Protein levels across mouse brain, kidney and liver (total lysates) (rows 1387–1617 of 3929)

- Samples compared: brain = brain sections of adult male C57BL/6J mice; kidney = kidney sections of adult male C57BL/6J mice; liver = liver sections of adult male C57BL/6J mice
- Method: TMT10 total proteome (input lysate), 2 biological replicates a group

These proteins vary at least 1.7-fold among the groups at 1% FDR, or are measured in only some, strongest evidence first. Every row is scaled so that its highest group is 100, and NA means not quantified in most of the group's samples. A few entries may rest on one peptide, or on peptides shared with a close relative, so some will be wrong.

- Deoxyribonuclease-1 (Dnase1) [D3YXC7] — brain = 17, kidney = 100, liver = 27
- Cytospin-B (Specc1) [A0A0J9YTU3] — brain = 100, kidney = 21, liver = 21
- TOM1-like protein 2 (Tom1l2) [Q5SRX1] — brain = 100, kidney = 25, liver = 17
- Alpha-tocopherol transfer protein-like (Ttpal) [A2A5I7] — brain = 100, kidney = 21, liver = 23
- Metabotropic glutamate receptor 7 (Grm7) [G5E8D5] — brain = 100, kidney = 23, liver = 25
- Dedicator of cytokinesis protein 8 (Dock8) [Q8C147] — brain = 19, kidney = 100, liver = 31
- Caspase-8 (Casp8) [A0A087WQT6] — brain = 22, kidney = 72, liver = 100
- Syndecan-1 (Sdc1) [P18828] — brain = 13, kidney = 11, liver = 100
- Cytidine deaminase (Cda) [P56389] — brain = 100, kidney = 46, liver = 18
- UTP--glucose-1-phosphate uridylyltransferase (Ugp2) [Q91ZJ5] — brain = 24, kidney = 29, liver = 100
- Synaptosomal-associated protein 47 (Snap47) [Q8R570] — brain = 100, kidney = 23, liver = 32
- Stathmin-3 (Stmn3) [O70166] — brain = 100, kidney = 25, liver = 19
- Actin, cytoplasmic 2 (Actg1) [P63260] — brain = 100, kidney = 66, liver = 11
- Beta-galactoside alpha-2,6-sialyltransferase 1 (St6gal1) [Q64685] — brain = 17, kidney = 21, liver = 100
- Mannosyl-oligosaccharide glucosidase (Mogs) [Q80UM7] — brain = 22, kidney = 38, liver = 100
- Renin-1 (Ren1) [P06281] — brain = 16, kidney = 100, liver = 18
- Growth arrest-specific protein 7 (Gas7) [Q60780] — brain = 100, kidney = 18, liver = 16
- Actin-related protein 2/3 complex subunit 1B (Arpc1b) [Q91Z25] — brain = 25, kidney = 75, liver = 100
- Guanine nucleotide-binding protein subunit beta-4 (Gnb4) [P29387] — brain = 100, kidney = 27, liver = 17
- Pyruvate carboxylase (Pcx) [E9QPD7] — brain = 25, kidney = 100, liver = 95
- Cytoplasmic protein NCK2 (Nck2) [O55033] — brain = 100, kidney = 34, liver = 13
- WD repeat-containing protein 47 (Wdr47) [Q8CGF6] — brain = 100, kidney = 24, liver = 28
- Ubiquitin-associated and SH3 domain-containing protein B (Ubash3b) [Q8BGG7] — brain = 100, kidney = 24, liver = 23
- ARF GTPase-activating protein GIT1 (Git1) [Q5F258] — brain = 100, kidney = 37, liver = 23
- DnaJ homolog subfamily C member 1 (Dnajc1) [Q61712] — brain = 20, kidney = 55, liver = 100
- cTAGE family member 5 (Ctage5) [E9Q3S2] — brain = 23, kidney = 51, liver = 100
- KN motif and ankyrin repeat domain-containing protein 3 (Kank3) [Q9Z1P7] — brain = 24, kidney = 100, liver = 43
- G-protein coupled receptor family C group 5 member B (Gprc5b) [Q923Z0] — brain = 100, kidney = 28, liver = 19
- MAP/microtubule affinity-regulating kinase 4 (Mark4) [Q8CIP4] — brain = 100, kidney = 26, liver = 15
- Retinoid-inducible serine carboxypeptidase (Scpep1) [Q920A5] — brain = 24, kidney = 60, liver = 100
- Atypical kinase COQ8A, mitochondrial (Coq8a) [Q60936] — brain = 22, kidney = 44, liver = 100
- A-kinase anchor protein SPHKAP (Sphkap) [A0A0R4J1Y6] — brain = 100, kidney = 22, liver = 15
- Aflatoxin B1 aldehyde reductase member 2 (Akr7a2) [Q8CG76] — brain = 22, kidney = 100, liver = 66
- GRIP1-associated protein 1 (Gripap1) [A2AEW8] — brain = 100, kidney = 21, liver = 29
- Beta-1-syntrophin (Sntb1) [Q99L88] — brain = 25, kidney = 33, liver = 100
- Four and a half LIM domains protein 3 (Fhl3) [F2Z455] — brain = 22, kidney = 100, liver = 29
- Calcium/calmodulin-dependent protein kinase kinase 2 (Camkk2) [Q8C078] — brain = 100, kidney = 27, liver = 24
- Endothelin-converting enzyme 1 (Ece1) [Q4PZA2] — brain = 22, kidney = 36, liver = 100
- Equilibrative nucleoside transporter 1 (Slc29a1) [E9PXM6] — brain = 17, kidney = 39, liver = 100
- cGMP-dependent 3',5'-cyclic phosphodiesterase (Pde2a) [Q922S4] — brain = 100, kidney = 23, liver = 21
- Transient receptor potential cation channel subfamily V member 4 (Trpv4) [D3Z1H6] — brain = 27, kidney = 100, liver = 17
- Synaptosomal-associated protein (Snap23) [A2AKH4] — brain = 25, kidney = 100, liver = 45
- Transporter (Slc6a17) [A0A0R4J087] — brain = 100, kidney = 20, liver = 27
- Y-box-binding protein 1 (Ybx1) [P62960] — brain = 25, kidney = 100, liver = 92
- F-box/LRR-repeat protein 16 (Fbxl16) [A2RT62] — brain = 100, kidney = 19, liver = 25
- Helicase with zinc finger domain 2 (Helz2) [A2AS03] — brain = 26, kidney = 22, liver = 100
- Rabphilin-3A (Rph3a) [P47708] — brain = 100, kidney = 20, liver = 22
- Ficolin-1 (Fcn1) [O70165] — brain = 19, kidney = 53, liver = 100
- Alpha-N-acetylglucosaminidase (Naglu) [O88325] — brain = 23, kidney = 45, liver = 100
- Aspartyl/asparaginyl beta-hydroxylase (Asph) [A2AL85] — brain = 25, kidney = 59, liver = 100
- LIM domain and actin-binding protein 1 (Lima1) [Q9ERG0] — brain = 23, kidney = 92, liver = 100
- Endoglin (Eng) [F7A1B4] — brain = 24, kidney = 100, liver = 52
- Junctophilin-3 (Jph3) [Q9ET77] — brain = 100, kidney = 30, liver = 20
- Peroxisomal membrane protein 3 (Pex2) [Q91YZ5] — brain = 20, kidney = 100, liver = 48
- Fucosidase, alpha-L-2, plasma (Fuca2) [Q505Q3] — brain = 40, kidney = 100, liver = 16
- Solute carrier organic anion transporter family member (Slco2b1) [Q3V1K7] — brain = 17, kidney = 34, liver = 100
- Ubiquitin carboxyl-terminal hydrolase 46 (Usp46) [D3YVU0] — brain = 100, kidney = 26, liver = 23
- Sodium channel subunit beta-3 (Scn3b) [H3BJ27] — brain = 100, kidney = 9, liver = 17
- PDZ and LIM domain protein 2 (Pdlim2) [Q8R1G6] — brain = 11, kidney = 100, liver = 24
- La-related protein 4 (Larp4) [E9Q066] — brain = 22, kidney = 100, liver = 90
- Sprouty-related, EVH1 domain-containing protein 1 (Spred1) [Q924S8] — brain = 100, kidney = 29, liver = 22
- ATP-binding cassette sub-family G member 5 (Abcg5) [E9QA91] — brain = 21, kidney = 17, liver = 100
- Sphingomyelin phosphodiesterase 3 (Smpd3) [Q9JJY3] — brain = 100, kidney = 20, liver = 18
- cAMP-dependent protein kinase catalytic subunit alpha (Prkaca) [P05132] — brain = 100, kidney = 25, liver = 27
- Protein disulfide-isomerase A5 (Pdia5) [Q921X9] — brain = 22, kidney = 26, liver = 100
- Electroneutral sodium bicarbonate exchanger 1 (Slc4a8) [Q8JZR6] — brain = 100, kidney = 25, liver = 21
- 2-oxoisovalerate dehydrogenase subunit beta, mitochondrial (Bckdhb) [Q6P3A8] — brain = 23, kidney = 62, liver = 100
- Reticulocalbin-2 (Rcn2) [Q8BP92] — brain = 100, kidney = 39, liver = 20
- Myosin-10 (Myh10) [Q5SV64] — brain = 100, kidney = 57, liver = 22
- Derlin (Derl2) [Q3U957] — brain = 16, kidney = 36, liver = 100
- Transmembrane emp24 domain-containing protein 5 (Tmed5) [A2RS96] — brain = 24, kidney = 44, liver = 100
- Endoplasmic reticulum chaperone BiP (Hspa5) [P20029] — brain = 25, kidney = 38, liver = 100
- Copine-5 (Cpne5) [E9Q1V2] — brain = 100, kidney = 14, liver = 11
- Complement C3 (C3) [P01027] — brain = 22, kidney = 80, liver = 100
- Protein Nrxn2 (Nrxn2) [E9PUM9] — brain = 100, kidney = 22, liver = 28
- Transforming growth factor, beta induced (Tgfbi) [A1L353] — brain = 26, kidney = 100, liver = 88
- Large ribosomal subunit protein eL21 (Rpl21) [O09167] — brain = 24, kidney = 72, liver = 100
- Cytochrome b-5, isoform CRA_a (Cyb5a) [G5E850] — brain = 21, kidney = 84, liver = 100
- Nociceptin receptor (Oprl1) [B0R0C0] — brain = 100, kidney = 36, liver = 18
- Ankyrin repeat and SAM domain-containing protein 4B (Anks4b) [Q8K3X6] — brain = 22, kidney = 100, liver = 30
- Retinal rod rhodopsin-sensitive cGMP 3',5'-cyclic phosphodiesterase subunit delta (Pde6d) [O55057] — brain = 100, kidney = 31, liver = 19
- Semaphorin-4D (Sema4d) [O09126] — brain = 73, kidney = 100, liver = 22
- Centrosomal protein of 170 kDa protein B (Cep170b) [Q80U49] — brain = 100, kidney = 33, liver = 22
- IgG receptor FcRn large subunit p51 (Fcgrt) [Q61559] — brain = 16, kidney = 41, liver = 100
- VPS10 domain-containing receptor SorCS2 (Sorcs2) [Q9EPR5] — brain = 100, kidney = 24, liver = 65
- Protein 5031439G07Rik (5031439G07Rik) [B1APX2] — brain = 100, kidney = 23, liver = 20
- Brain-specific angiogenesis inhibitor 1-associated protein 2 (Baiap2) [B1AZ46] — brain = 100, kidney = 26, liver = 28
- Protein Vmn2r105 (Vmn2r105) [E9Q3A5] — brain = 18, kidney = 26, liver = 100
- EF-hand domain-containing protein D2 (Efhd2) [Q8C845] — brain = 100, kidney = 19, liver = 26
- Secernin-1 (Scrn1) [Q9CZC8] — brain = 100, kidney = 26, liver = 25
- Inositol 1,4,5-trisphosphate-gated calcium channel ITPR1 (Itpr1) [P11881] — brain = 100, kidney = 36, liver = 23
- Phosphatidylinositol 5-phosphate 4-kinase type-2 beta (Pip4k2b) [Q3UJ95] — brain = 100, kidney = 24, liver = 65
- Tetratricopeptide repeat protein 38 (Ttc38) [A3KMP2] — brain = 24, kidney = 55, liver = 100
- Small COPII coat GTPase SAR1A (Sar1a) [P36536] — brain = 18, kidney = 45, liver = 100
- Ral GTPase-activating protein subunit alpha-1 (Ralgapa1) [Q6GYP7] — brain = 100, kidney = 57, liver = 25
- GDP-mannose 4,6 dehydratase (Gmds) [Q8K0C9] — brain = 74, kidney = 100, liver = 24
- Adhesion G protein-coupled receptor A1 (Adgra1) [Q8C4G9] — brain = 100, kidney = 24, liver = 19
- Protein 1300017J02Rik (Inhca) [D3YY36] — brain = 22, kidney = 48, liver = 100
- Protein MTSS 2 (Mtss2) [Q6P9S0] — brain = 100, kidney = 21, liver = 24
- Alpha-catulin (Ctnnal1) [O88327] — brain = 34, kidney = 100, liver = 18
- Cortactin-binding protein 2 (Cttnbp2) [B9EJA2] — brain = 100, kidney = 28, liver = 22
- Leukocyte elastase inhibitor A (Serpinb1a) [Q9D154] — brain = 100, kidney = 56, liver = 26
- Pyrroline-5-carboxylate reductase (Pycr2) [Q3TMZ1] — brain = 100, kidney = 43, liver = 23
- Chloride channel protein ClC-Ka (Clcnka) [Q9WUB7] — brain = 27, kidney = 100, liver = 20
- Integrin alpha-5 (Itga5) [P11688] — brain = 18, kidney = 32, liver = 100
- Acyl-protein thioesterase 1 (Lypla1) [D3YUG4] — brain = 19, kidney = 100, liver = 75
- Delta-1-pyrroline-5-carboxylate synthase (Aldh18a1) [Q9Z110] — brain = 100, kidney = 26, liver = 24
- Derlin-1 (Derl1) [Q99J56] — brain = 25, kidney = 51, liver = 100
- Polypyrimidine tract-binding protein 2 (Ptbp2) [Q91Z31] — brain = 100, kidney = 29, liver = 23
- Nck-associated protein 1 (Nckap1) [A2AS98] — brain = 100, kidney = 32, liver = 26
- Lysosomal acid glucosylceramidase (Gba1) [P17439] — brain = 30, kidney = 26, liver = 100
- KN motif and ankyrin repeat domain-containing protein 4 (Kank4) [Q6P9J5] — brain = 100, kidney = 88, liver = 19
- IQ motif and SEC7 domain-containing protein 3 (Iqsec3) [Q3TES0] — brain = 100, kidney = 80, liver = 16
- Rho GTPase-activating protein 42 (Arhgap42) [B2RQE8] — brain = 21, kidney = 79, liver = 100
- Rap1 GTPase-activating protein 1 (Rap1gap) [A2ALS5] — brain = 100, kidney = 51, liver = 22
- Plexin-B1 (Plxnb1) [Q8CJH3] — brain = 100, kidney = 29, liver = 22
- ATP-dependent 6-phosphofructokinase, muscle type (Pfkm) [P47857] — brain = 100, kidney = 19, liver = 14
- Filamin, alpha (Flna) [B7FAU9] — brain = 24, kidney = 100, liver = 30
- Protein Slc37a4 (Slc37a4) [Q9D1F9] — brain = 26, kidney = 91, liver = 100
- Tomoregulin-1 (Tmeff1) [Q6PFE7] — brain = 100, kidney = 22, liver = 19
- Glutathione S-transferase Mu 3 (Gstm3) [P19639] — brain = 13, kidney = 23, liver = 100
- Small ribosomal subunit protein eS24 (Rps24) [P62849] — brain = 22, kidney = 55, liver = 100
- (E3-independent) E2 ubiquitin-conjugating enzyme UBE2O (Ube2o) [Q6ZPJ3] — brain = 100, kidney = 23, liver = 24
- Translocon-associated protein subunit alpha (Ssr1) [Q9CY50] — brain = 22, kidney = 39, liver = 100
- Serpin H1 (Serpinh1) [P19324] — brain = 24, kidney = 100, liver = 36
- Glycogen phosphorylase, brain form (Pygb) [Q8CI94] — brain = 100, kidney = 24, liver = 20
- Group XIIB phospholipase A2-like protein (Pla2g12b) [Q8VC81] — brain = 13, kidney = 16, liver = 100
- Receptor-type tyrosine-protein phosphatase kappa (Ptprk) [P35822] — brain = 24, kidney = 100, liver = 27
- Mitogen-activated protein kinase 1 (Mapk1) [P63085] — brain = 100, kidney = 25, liver = 29
- LLGL scribble cell polarity complex component 2 (Llgl2) [Q3TJ91] — brain = 22, kidney = 100, liver = 47
- Large ribosomal subunit protein uL15 (Rpl27a) [P14115] — brain = 25, kidney = 50, liver = 100
- Rho-related GTP-binding protein RhoC (Rhoc) [Q62159] — brain = 23, kidney = 100, liver = 20
- Unconventional myosin-VI (Myo6) [E9PVU0] — brain = 27, kidney = 100, liver = 27
- RAB32, member RAS oncogene family (Rab32) [Q0PD23] — brain = 24, kidney = 53, liver = 100
- AP-2 complex subunit mu (Ap2m1) [P84091] — brain = 100, kidney = 30, liver = 26
- LGI2B brain-derived splice form (Lgi2) [Q50DZ7] — brain = 100, kidney = 22, liver = 38
- DEP domain-containing mTOR-interacting protein (Deptor) [Q570Y9] — brain = 25, kidney = 49, liver = 100
- NADPH oxidase 4 (Nox4) [Q9JHI8] — brain = 13, kidney = 100, liver = 45
- Kinesin-like protein KIF21A (Kif21a) [E9Q0J5] — brain = 100, kidney = 32, liver = 26
- Dolichyl-diphosphooligosaccharide--protein glycosyltransferase subunit 2 (Rpn2) [Q9DBG6] — brain = 27, kidney = 46, liver = 100
- Dystrobrevin (Dtna) [Q8CFR5] — brain = 100, kidney = 18, liver = 20
- NADP-dependent malic enzyme (Me1) [P06801] — brain = 20, kidney = 100, liver = 91
- Small ribosomal subunit protein eS1 (Rps3a) [P97351] — brain = 27, kidney = 46, liver = 100
- Low density lipoprotein receptor-related protein 1 (Lrp1) [A0A0R4J0I9] — brain = 61, kidney = 26, liver = 100
- Intercellular adhesion molecule 1 (Icam1) [P13597] — brain = 19, kidney = 100, liver = 96
- MICOS complex subunit Mic25 (Chchd6) [Q91VN4] — brain = 100, kidney = 56, liver = 24
- Sperm-specific antigen 2 homolog (Ssfa2) [A2AQD5] — brain = 26, kidney = 100, liver = 73
- von Willebrand factor A domain-containing protein 8 (Vwa8) [Q8CC88] — brain = 26, kidney = 100, liver = 61
- SH3 domain-binding glutamic acid-rich-like protein 3 (Sh3bgrl3) [Q91VW3] — brain = 100, kidney = 66, liver = 24
- Zinc finger CCCH-type antiviral protein 1 (Zc3hav1) [D3Z5I1] — brain = 26, kidney = 32, liver = 100
- Tricarboxylate transport protein, mitochondrial (Slc25a1) [Q8JZU2] — brain = 25, kidney = 47, liver = 100
- Casein kinase I isoform gamma-1 (Csnk1g1) [A0A0U1RNW0] — brain = 100, kidney = 66, liver = 20
- Protein FAM177A1 (Fam177a1) [Q8BR63] — brain = 100, kidney = 29, liver = 23
- Probable 28S rRNA (cytosine-C(5))-methyltransferase (Nop2) [E9QN31] — brain = 25, kidney = 36, liver = 100
- FSD1-like protein (Fsd1l) [E0CXZ1] — brain = 100, kidney = 23, liver = 42
- MAP7 domain-containing protein 1 (Map7d1) [A2AJI0] — brain = 100, kidney = 26, liver = 28
- ER lumen protein-retaining receptor 1 (Kdelr1) [Q99JH8] — brain = 26, kidney = 71, liver = 100
- WD repeat-containing protein 54 (Wdr54) [D3Z394] — brain = 100, kidney = 45, liver = 19
- Decorin (Dcn) [P28654] — brain = 20, kidney = 100, liver = 94
- PITH domain-containing protein 1 (Pithd1) [Q8BWR2] — brain = 100, kidney = 20, liver = 34
- Glutathione S-transferase A2 (Gsta2) [P10648] — brain = 15, kidney = 100, liver = 47
- Large ribosomal subunit protein uL18 (Rpl5) [P47962] — brain = 24, kidney = 43, liver = 100
- Coagulation factor V (F5) [O88783] — brain = 21, kidney = 31, liver = 100
- Protein Evi5l (Evi5l) [H3BJ67] — brain = 100, kidney = 32, liver = 26
- Dimethylaniline monooxygenase [N-oxide-forming] 2 (Fmo2) [Q8K2I3] — brain = 44, kidney = 100, liver = 23
- A-kinase anchor protein 12 (Akap12) [Q9WTQ5] — brain = 100, kidney = 35, liver = 22
- Cytochrome P450, family 2, subfamily c, polypeptide 67 (Cyp2c67) [Q569X9] — brain = 21, kidney = 36, liver = 100
- Vacuolar ATPase assembly protein VMA22 (Vma22) [Q8VE99] — brain = 21, kidney = 48, liver = 100
- Tyrosine-protein kinase Fyn (Fyn) [P39688] — brain = 100, kidney = 19, liver = 17
- Spermine synthase (Sms) [P97355] — brain = 100, kidney = 39, liver = 23
- Acyl-Coenzyme A dehydrogenase family, member 12 (Acad12) [D3Z7X0] — brain = 22, kidney = 100, liver = 48
- Malectin (Mlec) [D3Z1M3] — brain = 27, kidney = 100, liver = 58
- Copine-3 (Cpne3) [Q8BT60] — brain = 27, kidney = 64, liver = 100
- Glutamate receptor ionotropic, NMDA 2A (Grin2a) [P35436] — brain = 100, kidney = 27, liver = 46
- UBX domain-containing protein 6 (Ubxn6) [Q99PL6] — brain = 100, kidney = 30, liver = 26
- cAMP-dependent protein kinase type II-beta regulatory subunit (Prkar2b) [P31324] — brain = 100, kidney = 28, liver = 24
- Protein 9330182L06Rik (Elapor2) [E9PUJ3] — brain = 100, kidney = 18, liver = 19
- Endoplasmic reticulum-Golgi intermediate compartment protein 3 (Ergic3) [Q9CQE7] — brain = 25, kidney = 47, liver = 100
- Small glutamine-rich tetratricopeptide repeat-containing protein beta (Sgtb) [E0CX61] — brain = 100, kidney = 15, liver = 17
- Large ribosomal subunit protein uL2 (Rpl8) [P62918] — brain = 23, kidney = 55, liver = 100
- Vitamin D-binding protein (Gc) [P21614] — brain = 22, kidney = 49, liver = 100
- Protein FAM210B, mitochondrial (Fam210b) [Q9D8B6] — brain = 23, kidney = 20, liver = 100
- Apoptosis-inducing factor 1, mitochondrial (Aifm1) [B1AU25] — brain = 27, kidney = 100, liver = 81
- CKLF-like MARVEL transmembrane domain-containing protein 5 (Cmtm5) [Q9D6G9] — brain = 100, kidney = 14, liver = 15
- Cis-retinol/androgen dehydrogenase type 3 (Rdh9) [Q8K5C8] — brain = 16, kidney = 45, liver = 100
- Nidogen-2 (Nid2) [O88322] — brain = 30, kidney = 100, liver = 26
- Membrane-associated progesterone receptor component 1 (Pgrmc1) [O55022] — brain = 44, kidney = 19, liver = 100
- Calcium/calmodulin-dependent protein kinase kinase 1 (Camkk1) [B1AUD3] — brain = 100, kidney = 23, liver = 23
- Glutamate--cysteine ligase catalytic subunit (Gclc) [P97494] — brain = 22, kidney = 78, liver = 100
- Glutamate--cysteine ligase regulatory subunit (Gclm) [O09172] — brain = 25, kidney = 100, liver = 71
- Dehydrogenase/reductase (SDR family) member 3, isoform CRA_a (Dhrs3) [G5E8W9] — brain = 20, kidney = 82, liver = 100
- Ephexin-1 (Ngef) [E9QK62] — brain = 100, kidney = 21, liver = 24
- Puromycin-sensitive aminopeptidase (Npepps) [Q11011] — brain = 100, kidney = 36, liver = 26
- PC4 and SFRS1-interacting protein (Psip1) [A2BI12] — brain = 100, kidney = 27, liver = 29
- Calcium/manganese antiporter SLC30A10 (Slc30a10) [Q3UVU3] — brain = 69, kidney = 23, liver = 100
- Transmembrane and coiled-coil domains protein 2 (Tmcc2) [Q80W04] — brain = 100, kidney = 22, liver = 29
- Indoleamine 2,3-dioxygenase 2 (Ido2) [Q8R0V5] — brain = 26, kidney = 21, liver = 100
- Complement C4-B (C4b) [P01029] — brain = 24, kidney = 39, liver = 100
- Progressive ankylosis (Ank) [Q3UG85] — brain = 100, kidney = 17, liver = 20
- Pleckstrin homology-like domain family B member 2 (Phldb2) [Q8K1N2] — brain = 26, kidney = 100, liver = 71
- Acyl-coenzyme A thioesterase MBLAC2 (Mblac2) [Q8BL86] — brain = 100, kidney = 23, liver = 21
- Solute carrier family 25 member 35 (Slc25a35) [A0A0A0MQ70] — brain = 26, kidney = 100, liver = 29
- Fibroblast growth factor (Fgf13) [B1AU20] — brain = 100, kidney = 19, liver = 21
- Glycerol kinase (Gk) [B1ASZ3] — brain = 21, kidney = 100, liver = 28
- Platelet-activating factor acetylhydrolase (Pla2g7) [Q60963] — brain = 100, kidney = 24, liver = 37
- Rootletin (Crocc) [Q8CJ40] — brain = 27, kidney = 100, liver = 22
- Methylmalonyl-CoA mutase, mitochondrial (Mmut) [P16332] — brain = 27, kidney = 98, liver = 100
- Muscarinic acetylcholine receptor M1 (Chrm1) [P12657] — brain = 100, kidney = 18, liver = 27
- Tyrosine-protein kinase receptor (Ntrk3) [A0A0A6YWF9] — brain = 100, kidney = 16, liver = 22
- C-terminal-binding protein 1 (Ctbp1) [A0A0J9YU62] — brain = 100, kidney = 22, liver = 25
- Beta-2-syntrophin (Sntb2) [Q542S9] — brain = 27, kidney = 100, liver = 31
- GM2 ganglioside activator protein (Gm2a) [Q5F1Z8] — brain = 17, kidney = 100, liver = 24
- Xaa-Pro aminopeptidase 2 (Xpnpep2) [B1AVD1] — brain = 23, kidney = 100, liver = 19
- All-trans-retinol 13,14-reductase (Retsat) [Q64FW2] — brain = 26, kidney = 70, liver = 100
- Gamma-synuclein (Sncg) [Q5GQ64] — brain = 100, kidney = 34, liver = 20
- Ras GTPase-activating-like protein IQGAP1 (Iqgap1) [Q9JKF1] — brain = 23, kidney = 100, liver = 30
- Alpha-tubulin N-acetyltransferase 1 (Atat1) [B8JJ72] — brain = 100, kidney = 17, liver = 27
- Receptor-type tyrosine-protein phosphatase N2 (Ptprn2) [P80560] — brain = 100, kidney = 18, liver = 30
- Regulator of G-protein-signaling 12 (Rgs12) [D3Z0G5] — brain = 19, kidney = 100, liver = 56
- Adenylate kinase 4, mitochondrial (Ak4) [Q3U489] — brain = 23, kidney = 100, liver = 23
- Protein NDRG3 (Ndrg3) [Q544I1] — brain = 100, kidney = 23, liver = 18
- Sodium/hydrogen exchanger (Slc9a1) [Q3UDC9] — brain = 100, kidney = 54, liver = 24
- Murinoglobulin-1 (Mug1) [P28665] — brain = 24, kidney = 51, liver = 100
- Trimeric intracellular cation channel type B (Tmem38b) [Q9DAV9] — brain = 14, kidney = 66, liver = 100
- Glutathione S-transferase Mu 7 (Gstm7) [D3YVP5] — brain = 31, kidney = 20, liver = 100
- Glucosamine-6-phosphate isomerase (Gnpda2) [D3YWR1] — brain = 100, kidney = 50, liver = 22
- Protein disulfide isomerase Creld2 (Creld2) [Q9CYA0] — brain = 20, kidney = 30, liver = 100
- Mitochondrial uncoupling protein 4 (Slc25a27) [Q9D6D0] — brain = 100, kidney = 26, liver = 18
- Dysferlin (Dysf) [A0A0N4SUJ2] — brain = 26, kidney = 100, liver = 53
- Vitamin K-dependent protein C (Proc) [P33587] — brain = 19, kidney = 44, liver = 100
- Acyl-CoA (8-3)-desaturase (Fads1) [Q920L1] — brain = 23, kidney = 24, liver = 100